== Phospholipid species in human MCF-7 breast cancer cells over two weeks of giredestrant or DMSO ==

MCF-7 is an estrogen receptor-positive human breast cancer cell line. Giredestrant (GDC-9545) is an oral selective estrogen receptor degrader that blocks and depletes the receptor. Cells were given a sub-nanomolar dose (0.6 nM) of giredestrant or DMSO vehicle and harvested after 2, 7 and 14 days, alongside untreated cells collected at the start. Phosphatidylcholine and phosphatidylethanolamine species (including ether and plasmalogen forms) were measured by direct-infusion lipidomics.

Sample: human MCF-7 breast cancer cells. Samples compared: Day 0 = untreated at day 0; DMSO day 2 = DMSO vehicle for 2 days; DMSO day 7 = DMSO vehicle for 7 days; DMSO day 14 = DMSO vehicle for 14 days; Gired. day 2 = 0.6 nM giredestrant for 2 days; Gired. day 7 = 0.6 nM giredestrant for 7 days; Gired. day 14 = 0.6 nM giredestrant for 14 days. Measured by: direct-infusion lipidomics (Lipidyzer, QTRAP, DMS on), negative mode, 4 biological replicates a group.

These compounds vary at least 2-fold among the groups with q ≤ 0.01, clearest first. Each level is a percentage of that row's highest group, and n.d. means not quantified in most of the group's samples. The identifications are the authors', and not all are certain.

Molecule	Day 0	DMSO day 2	DMSO day 7	DMSO day 14	Gired. day 2	Gired. day 7	Gired. day 14
PC 18:0_20:4	42	31	24	20	46	100	95
PE P-18:1_20:4	45	39	26	22	54	100	78
PC 16:0_20:5	25	24	26	24	32	69	100
PC 16:0_20:4	39	31	27	26	38	85	100
PC 18:0_20:3	53	35	30	26	49	100	90
PE P-16:0_20:4	46	47	32	28	65	100	87
PC 18:0_20:5	36	32	33	28	43	84	100
PE 16:0_22:6	33	38	31	28	42	70	100
PE P-16:0_22:5	55	48	30	29	67	100	62
PC 16:0_20:3	55	35	33	32	43	95	100
PE 18:1_20:1	80	80	81	100	62	34	32
PE P-16:0_22:6	41	48	34	34	57	99	100
PE 16:0_22:5	74	58	39	35	73	97	100
PE 18:1_22:4	100	90	55	61	93	50	34
PC 18:1_18:1	88	88	90	100	69	42	37
PE 18:1_16:1	81	94	100	97	76	35	46
PE 18:1_18:1	88	89	88	100	78	40	37
PC 18:0_18:2	75	54	41	36	72	100	75
PE P-18:0_20:4	52	51	37	35	66	100	88
PC 18:1_20:1	75	79	80	100	62	38	38
PE P-18:1_22:5	67	56	37	35	61	100	55
PE P-18:0_22:5	73	58	44	37	75	100	60
PC 18:1_22:4	100	86	65	73	68	47	38
PC 16:1_18:1	91	100	89	84	88	46	45
PE P-18:1_22:6	54	50	47	39	61	100	92
PE P-18:0_18:1	95	100	94	93	87	54	48
PE 18:0_20:4	60	57	46	42	64	88	100
PE 18:1_22:1	100	94	90	93	77	48	44
PE P-16:0_20:5	43	50	45	42	62	88	100
PC 18:1_18:2	100	69	54	55	68	62	43
PE O-16:0_20:4	62	60	50	45	76	100	88
PE 18:0_20:3	75	61	53	46	67	100	96
PC 18:2_16:1	100	72	52	44	75	58	46
PE 18:0_20:5	44	48	47	44	51	70	100
PC 20:0_20:4	54	54	46	46	60	85	100
PC 16:0_20:1	83	88	82	100	64	50	44
PC 14:0_20:4	60	58	48	44	66	82	100
PC 16:0_22:5	75	61	47	46	72	100	92
PC 18:2_18:2	100	59	45	48	60	72	47
PE 18:0_22:5	90	78	52	49	86	100	85
PE 16:0_20:1	67	78	82	100	57	44	48
PE O-18:0_22:5	100	74	54	47	85	93	72
PC 17:0_20:4	70	54	48	53	63	100	96
PE P-16:0_18:2	90	100	83	82	92	59	47
PC 14:0_16:1	76	99	81	67	100	50	52
PC 18:1_22:5	100	82	64	67	75	65	46
PE 18:0_18:2	92	68	54	46	77	100	76
PE 22:0_18:1	95	94	93	100	85	52	49
PC 16:0_18:2	83	60	47	47	72	100	93
PE 16:0_22:4	100	88	49	49	89	67	64
PE P-18:1_18:2	65	72	55	50	75	100	62
PE 18:1_20:2	100	87	75	85	78	59	46
PE 16:0_20:5	46	55	62	57	53	65	100
PE P-18:1_20:5	56	54	51	50	68	100	99
PC 16:0_22:6	56	57	52	50	56	80	100
PE 18:1_18:2	100	80	68	69	82	65	47
PE 18:0_20:1	79	90	85	100	69	55	49
PC 17:0_18:2	78	62	50	49	66	100	79
PE 18:1_20:5	47	60	63	68	64	70	100

Species carrying arachidonate (20:4), 20:5, 22:5 or 22:6, including PE plasmalogens, peak after 7 or 14 days of giredestrant. Species with only monounsaturated chains, such as PC 18:1_18:1, PE 18:1_18:1 and PE 18:1_16:1, fall to roughly a third to a half of their highest level at those times. Several polyunsaturated species also decline in the vehicle controls as culture time increases, so the comparison is best made against the time-matched DMSO group.